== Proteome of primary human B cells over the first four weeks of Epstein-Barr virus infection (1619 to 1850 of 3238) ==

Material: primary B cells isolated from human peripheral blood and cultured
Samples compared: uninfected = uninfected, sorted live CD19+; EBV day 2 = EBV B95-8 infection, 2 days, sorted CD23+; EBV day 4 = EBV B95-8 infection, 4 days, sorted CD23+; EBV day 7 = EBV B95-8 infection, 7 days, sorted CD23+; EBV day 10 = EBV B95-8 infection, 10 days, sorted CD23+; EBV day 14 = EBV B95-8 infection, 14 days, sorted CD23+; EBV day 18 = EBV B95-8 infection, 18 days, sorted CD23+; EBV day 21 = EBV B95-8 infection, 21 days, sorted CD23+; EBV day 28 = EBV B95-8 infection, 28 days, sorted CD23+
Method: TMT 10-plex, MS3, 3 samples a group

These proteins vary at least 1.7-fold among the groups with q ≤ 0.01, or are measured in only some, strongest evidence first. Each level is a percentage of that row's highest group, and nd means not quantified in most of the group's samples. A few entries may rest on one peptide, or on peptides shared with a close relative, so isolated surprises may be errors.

symbol,accession,protein,uninfected,EBV day 2,EBV day 4,EBV day 7,EBV day 10,EBV day 14,EBV day 18,EBV day 21,EBV day 28
PPP1R21,Q6ZMI0,Protein phosphatase 1 regulatory subunit 21,100,58,48,60,70,72,77,74,67
GABPB2,Q8TAK5,GA-binding protein subunit beta-2,100,52,42,45,39,30,38,38,40
IFRD2,Q12894,Interferon-related developmental regulator 2,65,100,90,71,58,49,46,47,46
TUT4,Q5TAX3,Terminal uridylyltransferase 4,100,95,74,71,69,65,65,60,55
MAPK3,P27361,Mitogen-activated protein kinase 3,100,63,54,51,48,47,46,43,53
FEN1,P39748,Flap endonuclease 1,68,48,96,100,99,97,99,97,89
PHLDB3,Q6NSJ2,Pleckstrin homology-like domain family B member 3,39,97,100,93,90,72,65,57,50
PRKCSH,K7ELL7,Glucosidase 2 subunit beta,100,66,46,48,51,56,60,58,57
RIOK2,Q9BVS4,Serine/threonine-protein kinase RIO2,31,96,100,96,84,93,66,79,70
GOLM2,Q6P4E1,Protein GOLM2,47,53,74,80,91,96,100,100,95
SH2D3C,Q8N5H7,SH2 domain-containing protein 3C,98,41,70,69,86,92,100,81,92
PES1,O00541,Pescadillo homolog,45,100,99,86,77,70,65,76,71
IMPDH1,P20839,Inosine-5'-monophosphate dehydrogenase 1,45,60,100,83,77,69,66,62,61
HMGCR,P04035,3-hydroxy-3-methylglutaryl-coenzyme A reductase,21,100,52,45,42,43,40,56,55
CSE1L,P55060,Exportin-2,51,60,100,89,83,77,81,81,79
DDX20,Q9UHI6,Probable ATP-dependent RNA helicase DDX20,44,92,100,79,65,65,59,71,61
TRMT10C,Q7L0Y3,tRNA methyltransferase 10 homolog C,47,82,100,82,79,75,75,75,68
RRP15,Q9Y3B9,RRP15-like protein,43,100,84,75,62,59,57,65,56
MAP3K8,P41279,Mitogen-activated protein kinase kinase kinase 8,100,60,54,45,48,42,41,41,38
CYTH2,Q99418,Cytohesin-2,23,45,40,54,60,76,78,72,100
CD274,Q9NZQ7,Programmed cell death 1 ligand 1,26,67,58,60,55,71,68,67,100
FLYWCH2,Q96CP2,FLYWCH family member 2,100,48,39,43,50,47,46,46,42
PIP4P1,Q86T03,"Type 1 phosphatidylinositol 4,5-bisphosphate 4-phosphatase",100,76,53,47,43,42,50,47,53
CD27,P26842,CD27 antigen,32,23,53,74,100,83,85,100,83
MFN1,Q8IWA4,Mitofusin-1,44,85,79,81,95,93,100,99,100
TBC1D17,Q9HA65,TBC1 domain family member 17,100,68,44,41,43,53,54,53,53
ADH5,P11766,Alcohol dehydrogenase class-3,100,66,47,49,53,56,61,60,55
LEMD2,Q8NC56,LEM domain-containing protein 2,100,57,43,39,48,48,57,52,55
HLA-F,P30511,"HLA class I histocompatibility antigen, alpha chain F",68,63,46,64,63,83,89,93,100
MPZL1,O95297,Myelin protein zero-like protein 1,45,43,71,71,89,89,81,80,100
SMAP,O00193,Small acidic protein,100,69,60,56,56,55,55,53,52
MLLT1,Q03111,Protein ENL,85,100,62,63,50,52,43,47,48
HSPA2,P54652,Heat shock-related 70 kDa protein 2,44,47,95,100,82,71,62,62,67
SLC25A40,Q8TBP6,Mitochondrial glutathione transporter SLC25A40,68,46,61,77,83,95,100,94,97
AIMP1,Q12904,Aminoacyl tRNA synthase complex-interacting multifunctional protein 1,54,82,98,100,98,96,100,95,90
DDX60L,Q5H9U9,Probable ATP-dependent RNA helicase DDX60-like,61,98,92,100,76,53,48,44,47
WASF2,Q9Y6W5,Actin-binding protein WASF2,100,68,56,54,54,54,57,53,53
LUZP1,Q86V48,Leucine zipper protein 1,37,55,91,84,86,85,83,91,100
PRKAR1A,P10644,cAMP-dependent protein kinase type I-alpha regulatory subunit,100,65,55,55,54,53,56,57,54
SLC39A11,Q8N1S5,Zinc transporter ZIP11,58,41,66,72,81,85,95,91,100
CD79A,P11912,B-cell antigen receptor complex-associated protein alpha chain,100,54,39,44,45,42,44,42,38
DAPK2,Q9UIK4,Death-associated protein kinase 2,37,28,69,86,100,96,78,71,58
NOP2,P46087,28S rRNA (cytosine(4447)-C(5))-methyltransferase,47,89,100,86,79,71,66,76,72
TBC1D1,Q86TI0,TBC1 domain family member 1,100,63,61,53,53,49,49,48,43
KRI1,Q8N9T8,Protein KRI1 homolog,87,100,74,64,58,59,55,56,54
CASP3,P42574,Caspase-3,49,39,62,71,79,83,89,87,100
NHERF1,O14745,Na(+)/H(+) exchange regulatory cofactor NHE-RF1,100,64,51,53,53,52,53,49,50
FASTKD5,Q7L8L6,"FAST kinase domain-containing protein 5, mitochondrial",43,71,100,86,86,85,85,82,82
TPT1,P13693,Translationally-controlled tumor protein,46,92,100,94,94,96,93,97,95
CHMP5,Q9NZZ3,Charged multivesicular body protein 5,50,73,93,91,94,93,100,92,90
DLST,P36957,"Dihydrolipoyllysine-residue succinyltransferase component of 2-oxoglutarate dehydrogenase complex, mitochondrial",100,61,43,49,50,50,57,51,52
ECHS1,P30084,"Enoyl-CoA hydratase, mitochondrial",100,55,41,42,47,48,53,50,45
FIGNL1,Q6PIW4,Fidgetin-like protein 1,36,42,100,76,65,68,56,64,60
UBC,P0CG48,Polyubiquitin-C,100,83,52,50,51,50,51,54,54
STAU1,O95793,Double-stranded RNA-binding protein Staufen homolog 1,45,72,80,89,82,96,85,100,98
MIPEP,Q99797,Mitochondrial intermediate peptidase,49,63,92,88,92,89,90,89,100
SLC3A2,P08195,Amino acid transporter heavy chain SLC3A2,33,75,100,73,73,66,72,75,78
BASP1,P80723,Brain acid soluble protein 1,100,73,34,42,38,43,45,42,42
DAPK3,O43293,Death-associated protein kinase 3,38,54,94,87,84,84,88,87,100
TRIM25,Q14258,E3 ubiquitin/ISG15 ligase TRIM25,54,55,85,95,94,95,97,100,87
IFT74,Q96LB3,Intraflagellar transport protein 74 homolog,52,69,94,100,96,90,91,100,89
NAMPT,P43490,Nicotinamide phosphoribosyltransferase,45,76,96,96,91,100,93,96,92
HCLS1,P14317,Hematopoietic lineage cell-specific protein,100,83,55,51,55,53,54,54,48
FN3KRP,Q9HA64,Ketosamine-3-kinase,100,56,44,51,56,56,64,62,59
SENP7,Q9BQF6,Sentrin-specific protease 7,100,49,33,40,43,37,47,41,42
DOK3,Q7L591,Docking protein 3,60,52,66,93,100,87,91,79,74
KIF21A,Q7Z4S6,Kinesin-like protein KIF21A,32,57,59,49,49,57,58,66,100
THBS1,P07996,Thrombospondin-1,100,55,21,15,18,17,14,20,61
DMAP1,Q9NPF5,DNA methyltransferase 1-associated protein 1,100,86,60,60,57,56,57,57,56
COMMD4,Q9H0A8,COMM domain-containing protein 4,60,52,84,84,87,87,94,100,87
SBF1,O95248,Myotubularin-related protein 5,100,68,54,47,51,47,48,50,47
SLC2A5,P22732,"Solute carrier family 2, facilitated glucose transporter member 5",31,27,44,57,67,91,100,83,94
VIM,P08670,Vimentin,100,66,34,47,48,48,46,48,51
GEMIN8,Q9NWZ8,Gem-associated protein 8,46,100,77,65,63,63,47,53,58
SCAF1,Q9H7N4,"Splicing factor, arginine/serine-rich 19",100,76,53,52,53,52,53,52,54
TMX2,Q9Y320,Thioredoxin-related transmembrane protein 2,41,60,77,77,83,89,86,95,100
FBXL20,Q96IG2,F-box/LRR-repeat protein 20,100,52,35,28,33,29,30,31,36
DENND3,E9PF32,DENN domain-containing protein 3,100,79,59,48,44,44,42,34,43
GNPTAB,Q3T906,N-acetylglucosamine-1-phosphotransferase subunits alpha/beta,45,44,58,67,67,73,75,85,100
ADD1,P35611,Alpha-adducin,100,43,50,55,59,55,65,55,54
IDH3G,P51553,"Isocitrate dehydrogenase [NAD] subunit gamma, mitochondrial",100,64,44,48,54,54,59,56,63
AGFG2,O95081,Arf-GAP domain and FG repeat-containing protein 2,51,39,65,63,81,82,87,90,100
HIP1,O00291,Huntingtin-interacting protein 1,60,44,56,78,93,96,100,91,92
WDR3,Q9UNX4,WD repeat-containing protein 3,49,87,100,82,75,67,67,71,65
HTT,P42858,Huntingtin,62,53,75,88,96,92,98,100,92
SP140L,Q9H930,Nuclear body protein SP140-like protein,100,90,74,62,57,50,49,52,48
TGDS,O95455,"dTDP-D-glucose 4,6-dehydratase",20,82,83,87,81,87,94,100,87
C1GALT1,Q9NS00,Glycoprotein-N-acetylgalactosamine 3-beta-galactosyltransferase 1,46,58,75,81,91,92,94,100,96
ATP11C,Q8NB49,Phospholipid-transporting ATPase IG,62,53,68,84,93,98,97,95,100
PARP9,Q8IXQ6,Protein mono-ADP-ribosyltransferase PARP9,47,72,94,100,97,88,84,80,69
TERF2,Q15554,Telomeric repeat-binding factor 2,100,72,53,51,49,49,48,49,49
C1orf198,Q9H425,Uncharacterized protein C1orf198,100,53,33,35,31,32,26,30,44
TBRG4,Q969Z0,FAST kinase domain-containing protein 4,49,67,100,82,77,71,72,75,68
UQCRC2,P22695,"Cytochrome b-c1 complex subunit 2, mitochondrial",100,71,51,47,50,57,52,52,51
ADPGK,Q9BRR6,ADP-dependent glucokinase,100,73,34,31,33,32,42,30,35
PSMG1,O95456,Proteasome assembly chaperone 1,29,50,90,100,98,82,90,100,80
MOB2,Q70IA6,MOB kinase activator 2,100,65,49,48,50,47,50,47,49
NECAP2,Q9NVZ3,Adaptin ear-binding coat-associated protein 2,100,69,50,60,65,68,68,66,74
YWHAH,Q04917,14-3-3 protein eta,63,52,93,100,93,94,95,88,91
PDS5B,Q9NTI5,Sister chromatid cohesion protein PDS5 homolog B,100,65,52,53,57,57,61,61,61
TKFC,Q3LXA3,Triokinase/FMN cyclase,100,60,45,47,57,54,63,55,63
PLCB3,Q01970,"1-phosphatidylinositol 4,5-bisphosphate phosphodiesterase beta-3",44,44,100,94,99,92,91,88,91
SYNJ2,O15056,Synaptojanin-2,42,56,88,100,96,93,79,70,51
NSMCE2,Q96MF7,E3 SUMO-protein ligase NSE2,100,48,39,48,52,60,60,63,75
PITPNA,Q00169,Phosphatidylinositol transfer protein alpha isoform,100,80,51,51,57,54,52,52,46
BLK,P51451,Tyrosine-protein kinase Blk,100,78,54,47,42,44,50,41,39
TGM2,P21980,Protein-glutamine gamma-glutamyltransferase 2,95,100,57,40,37,41,43,49,78
PYGB,P11216,"Glycogen phosphorylase, brain form",100,65,46,42,48,53,55,58,61
GSPT1,P15170,Eukaryotic peptide chain release factor GTP-binding subunit ERF3A,53,89,100,87,85,78,78,79,74
NIFK,Q9BYG3,MKI67 FHA domain-interacting nucleolar phosphoprotein,51,100,90,80,69,67,57,63,61
CD74,P04233,HLA class II histocompatibility antigen gamma chain,100,76,41,44,49,50,56,69,76
DAPP1,Q9UN19,Dual adapter for phosphotyrosine and 3-phosphotyrosine and 3-phosphoinositide,100,53,62,59,57,53,49,47,45
WDR74,Q6RFH5,WD repeat-containing protein 74,56,100,77,62,54,53,45,51,51
SRFBP1,Q8NEF9,Serum response factor-binding protein 1,49,100,60,53,50,48,46,51,46
ECD,O95905,Protein ecdysoneless homolog,32,87,100,90,84,82,71,90,78
NPC2,P61916,NPC intracellular cholesterol transporter 2,35,26,56,71,82,80,98,100,88
NAB2,Q15742,NGFI-A-binding protein 2,44,100,81,77,69,58,44,55,40
PINX1,Q96BK5,PIN2/TERF1-interacting telomerase inhibitor 1,39,97,100,84,66,60,50,55,53
NT5C3B,Q969T7,7-methylguanosine phosphate-specific 5'-nucleotidase,62,85,100,80,67,57,48,50,53
CAPN1,P07384,Calpain-1 catalytic subunit,100,60,45,45,53,53,59,56,57
ENG,P17813,Endoglin,36,48,100,93,90,90,87,89,87
TRMT1,Q9NXH9,tRNA (guanine(26)-N(2))-dimethyltransferase,41,100,75,62,54,56,44,50,45
MSRB2,Q9Y3D2,"Methionine-R-sulfoxide reductase B2, mitochondrial",40,40,70,82,92,84,100,100,96
IPO11,Q9UI26,Importin-11,46,62,100,85,79,79,69,73,71
HBS1L,Q9Y450,HBS1-like protein,50,55,83,88,95,93,98,99,100
NCDN,Q9UBB6,Neurochondrin,43,78,100,78,87,85,84,85,87
AKAP8L,Q9ULX6,A-kinase anchor protein 8-like,100,60,50,59,59,64,63,62,63
ZMAT3,Q9HA38,Zinc finger matrin-type protein 3,37,50,54,69,75,78,78,84,100
NUCKS1,Q9H1E3,Nuclear ubiquitous casein and cyclin-dependent kinase substrate 1,100,68,47,50,46,49,46,44,49
PPIF,P30405,"Peptidyl-prolyl cis-trans isomerase F, mitochondrial",44,72,98,93,100,92,93,86,92
PMS1,P54277,PMS1 protein homolog 1,34,63,100,82,74,66,65,67,65
WARS1,P23381,"Tryptophan--tRNA ligase, cytoplasmic",35,100,91,78,73,90,91,83,84
ECHDC3,Q96DC8,"Enoyl-CoA hydratase domain-containing protein 3, mitochondrial",49,41,49,71,89,93,100,87,65
VAV1,P15498,Proto-oncogene vav,100,59,47,50,52,55,53,51,52
SUCLG1,P53597,"Succinate--CoA ligase [ADP/GDP-forming] subunit alpha, mitochondrial",100,68,52,54,59,58,68,63,60
SYNGR2,O43760,Synaptogyrin-2,100,69,44,45,40,40,39,39,54
FOXRED1,Q96CU9,FAD-dependent oxidoreductase domain-containing protein 1,54,56,100,92,100,92,91,86,92
CCDC82,Q8N4S0,Coiled-coil domain-containing protein 82,100,69,61,52,53,45,48,50,51
C18orf32,Q8TCD1,UPF0729 protein C18orf32,44,67,57,67,75,81,89,100,96
ETV6,P41212,Transcription factor ETV6,49,57,72,86,87,100,98,96,81
ZPR1,O75312,Zinc finger protein ZPR1,47,86,100,86,85,85,82,81,78
ARPC4,P59998,Actin-related protein 2/3 complex subunit 4,100,60,46,46,45,42,47,42,46
TSTD2,Q5T7W7,Thiosulfate sulfurtransferase/rhodanese-like domain-containing protein 2,36,100,87,92,76,84,69,74,91
HLA-DMB,P28068,"HLA class II histocompatibility antigen, DM beta chain",100,59,41,42,36,32,32,31,28
ETF1,P62495,Eukaryotic peptide chain release factor subunit 1,44,80,100,94,84,85,81,82,81
UPF3A,Q9H1J1,Regulator of nonsense transcripts 3A,100,69,36,37,35,38,35,35,37
MCAT,Q8IVS2,"Malonyl-CoA-acyl carrier protein transacylase, mitochondrial",46,65,95,100,95,93,88,83,80
CSTB,P04080,Cystatin-B,100,49,41,49,49,59,57,53,50
RMI2,Q96E14,RecQ-mediated genome instability protein 2,25,21,100,91,83,73,65,63,66
CCM2,Q9BSQ5,Cerebral cavernous malformations 2 protein,100,48,55,69,86,89,93,86,93
ACSS1,Q9NUB1,"Acetyl-coenzyme A synthetase 2-like, mitochondrial",100,55,47,52,51,49,51,43,44
ARMC6,Q6NXE6,Armadillo repeat-containing protein 6,44,90,100,92,84,73,74,77,75
RNF149,Q8NC42,E3 ubiquitin-protein ligase RNF149,37,56,63,65,63,76,70,73,100
PTER,Q96BW5,N-acetyltaurine hydrolase,100,56,41,44,48,50,49,47,51
SASH3,O75995,SAM and SH3 domain-containing protein 3,89,100,75,66,61,57,54,53,47
CASP8AP2,Q9UKL3,CASP8-associated protein 2,39,48,100,79,66,57,52,55,43
UBAP2L,Q14157,Ubiquitin-associated protein 2-like,46,100,94,81,77,76,68,75,76
NOP14,P78316,Nucleolar protein 14,47,84,100,86,76,69,63,69,66
DNAJC21,Q5F1R6,DnaJ homolog subfamily C member 21,48,76,100,98,89,82,80,84,87
NASP,P49321,Nuclear autoantigenic sperm protein,40,57,100,91,86,72,69,69,69
TAGLN2,P37802,Transgelin-2,100,52,59,59,57,54,53,48,46
ERBIN,Q96RT1,Erbin,100,80,56,55,54,56,55,58,56
MPG,P29372,DNA-3-methyladenine glycosylase,100,66,54,57,55,49,51,48,51
DNAJB6,O75190,DnaJ homolog subfamily B member 6,58,100,53,46,44,45,43,47,45
CERS2,Q96G23,Ceramide synthase 2,43,69,100,75,67,65,60,56,58
BCAP31,P51572,B-cell receptor-associated protein 31,100,70,45,46,48,52,56,53,51
KMT2A,Q03164,Histone-lysine N-methyltransferase 2A,100,67,53,50,50,49,45,48,48
ALMS1,Q8TCU4,Centrosome-associated protein ALMS1,100,79,60,52,46,46,43,47,49
ANO6,Q4KMQ2,Anoctamin-6,72,46,46,56,65,74,81,77,100
EP300,Q09472,Histone acetyltransferase p300,100,95,62,59,56,57,58,59,57
CASP9,P55211,Caspase-9,100,81,64,60,55,57,58,49,41
ZNF608,Q9ULD9,Zinc finger protein 608,37,86,67,87,92,93,91,100,87
ZNF598,Q86UK7,E3 ubiquitin-protein ligase ZNF598,41,87,100,89,85,84,69,80,80
SNX19,Q92543,Sorting nexin-19,47,48,54,74,75,78,90,100,100
KAT7,O95251,Histone acetyltransferase KAT7,100,72,53,51,46,41,42,38,41
TRPV2,Q9Y5S1,Transient receptor potential cation channel subfamily V member 2,47,35,60,60,65,75,79,84,100
GIT2,Q14161,ARF GTPase-activating protein GIT2,100,67,53,55,58,57,62,60,58
SCLY,Q96I15,Selenocysteine lyase,100,60,46,44,43,42,47,43,45
NAGA,P17050,Alpha-N-acetylgalactosaminidase,29,32,50,62,76,63,87,76,100
CDC27,P30260,Cell division cycle protein 27 homolog,46,70,100,85,85,91,86,84,93
GRAMD1A,Q96CP6,Protein Aster-A,40,88,87,80,82,100,88,97,92
FBXO38,Q6PIJ6,F-box only protein 38,100,96,66,59,53,59,59,58,56
EIF2AK3,Q9NZJ5,Eukaryotic translation initiation factor 2-alpha kinase 3,49,58,64,69,84,85,100,100,94
N4BP2,Q86UW6,NEDD4-binding protein 2,41,54,99,99,100,91,94,81,80
TMCO6,Q96DC7,Transmembrane and coiled-coil domain-containing protein 6,47,46,92,100,99,87,95,92,82
LZIC,Q8WZA0,Protein LZIC,100,69,48,54,48,51,48,45,43
MSANTD4,Q8NCY6,Myb/SANT-like DNA-binding domain-containing protein 4,53,100,51,51,47,44,42,49,48
ADI1,Q9BV57,Acireductone dioxygenase,35,43,100,89,98,81,96,74,70
GBF1,Q92538,Golgi-specific brefeldin A-resistance guanine nucleotide exchange factor 1,53,58,68,72,79,84,95,94,100
PARP2,Q9UGN5,Poly [ADP-ribose] polymerase 2,52,44,100,91,90,78,88,90,82
CD48,P09326,CD48 antigen,36,48,67,64,71,87,84,100,93
CAPZB,P47756,F-actin-capping protein subunit beta,100,68,54,55,57,61,61,59,56
PAPSS1,O43252,Bifunctional 3'-phosphoadenosine 5'-phosphosulfate synthase 1,58,53,72,88,95,96,98,100,93
MGAT2,Q10469,"Alpha-1,6-mannosyl-glycoprotein 2-beta-N-acetylglucosaminyltransferase",37,58,55,65,80,76,93,90,100
ACSF3,Q4G176,"Malonate--CoA ligase ACSF3, mitochondrial",100,56,37,43,48,49,45,45,42
MRPS21,P82921,Small ribosomal subunit protein bS21m,49,54,95,99,99,98,100,89,89
ATF3,P18847,Cyclic AMP-dependent transcription factor ATF-3,33,94,96,88,90,100,70,91,100
RNF213,Q63HN8,E3 ubiquitin-protein ligase RNF213,55,49,81,93,96,97,100,95,91
MKLN1,Q9UL63,Muskelin,44,100,92,79,76,81,73,80,75
FER,P16591,Tyrosine-protein kinase Fer,47,47,57,80,87,93,100,92,92
ANAPC2,Q9UJX6,Anaphase-promoting complex subunit 2,52,62,98,99,99,100,87,98,99
PPP1R18,Q6NYC8,Phostensin,100,62,51,52,54,50,53,54,49
ANP32A,P39687,Acidic leucine-rich nuclear phosphoprotein 32 family member A,100,94,46,52,46,44,49,44,48
DDX19A,Q9NUU7,ATP-dependent RNA helicase DDX19A,46,69,100,95,86,83,76,85,76
MRPS5,P82675,Small ribosomal subunit protein uS5m,55,62,97,100,100,97,93,92,92
RCHY1,Q96PM5,RING finger and CHY zinc finger domain-containing protein 1,53,65,91,100,98,90,89,88,90
EHD4,Q9H223,EH domain-containing protein 4,47,74,100,97,88,92,92,89,87
ZCCHC2,Q9C0B9,Zinc finger CCHC domain-containing protein 2,34,100,71,64,53,47,38,45,43
FSAF1,Q8NDD1,40S small subunit processome assembly factor 1,46,72,100,77,70,60,55,52,52
CTH,P32929,Cystathionine gamma-lyase,37,41,40,60,79,84,95,100,96
ARFIP1,P53367,Arfaptin-1,100,83,56,54,54,50,52,51,51
ATAD3B,Q5T9A4,ATPase family AAA domain-containing protein 3B,49,78,100,97,95,97,90,88,85
CNNM4,Q6P4Q7,Metal transporter CNNM4,60,51,67,81,92,99,100,94,99
DCAF13,Q9NV06,DDB1- and CUL4-associated factor 13,47,100,96,80,71,62,58,70,62
RELA,Q04206,Transcription factor p65,100,94,62,59,60,57,60,56,53
TBRG1,Q3YBR2,Transforming growth factor beta regulator 1,100,85,68,56,55,46,51,53,48
MSH2,P43246,DNA mismatch repair protein Msh2,51,47,100,89,83,77,73,79,70
HNRNPD,Q14103,Heterogeneous nuclear ribonucleoprotein D0,100,76,51,48,51,54,52,53,59
ETNK1,Q9HBU6,Ethanolamine kinase 1,38,100,77,83,68,72,65,75,61
ATXN7L3B,Q96GX2,Ataxin-7-like protein 3B,33,83,100,80,78,70,72,85,69
TSR3,Q9UJK0,18S rRNA aminocarboxypropyltransferase,46,100,60,51,39,44,35,46,41
CWF19L2,Q2TBE0,CWF19-like protein 2,100,90,55,54,51,50,50,54,50
PCMT1,P22061,Protein-L-isoaspartate(D-aspartate) O-methyltransferase,100,60,51,52,58,60,63,61,61
SLC44A2,Q8IWA5,Choline transporter-like protein 2,95,100,61,45,49,45,42,32,43
TPMT,P51580,Thiopurine S-methyltransferase,57,37,51,65,73,85,100,97,83
GSTM1,P09488,Glutathione S-transferase Mu 1,100,39,45,70,73,74,84,82,74
GRAP2,O75791,GRB2-related adapter protein 2,65,42,100,95,90,67,62,44,32
RGS14,O43566,Regulator of G-protein signaling 14,100,48,62,85,95,100,96,94,87
DNAAF2,Q9NVR5,Protein kintoun,39,100,89,81,68,69,54,74,67
TFAP4,Q01664,Transcription factor AP-4,47,100,65,58,46,39,33,40,38
TRMT6,Q9UJA5,tRNA (adenine(58)-N(1))-methyltransferase non-catalytic subunit TRM6,92,100,91,67,63,60,59,53,64
PRR12,Q9ULL5,Proline-rich protein 12,100,59,56,55,54,48,53,53,53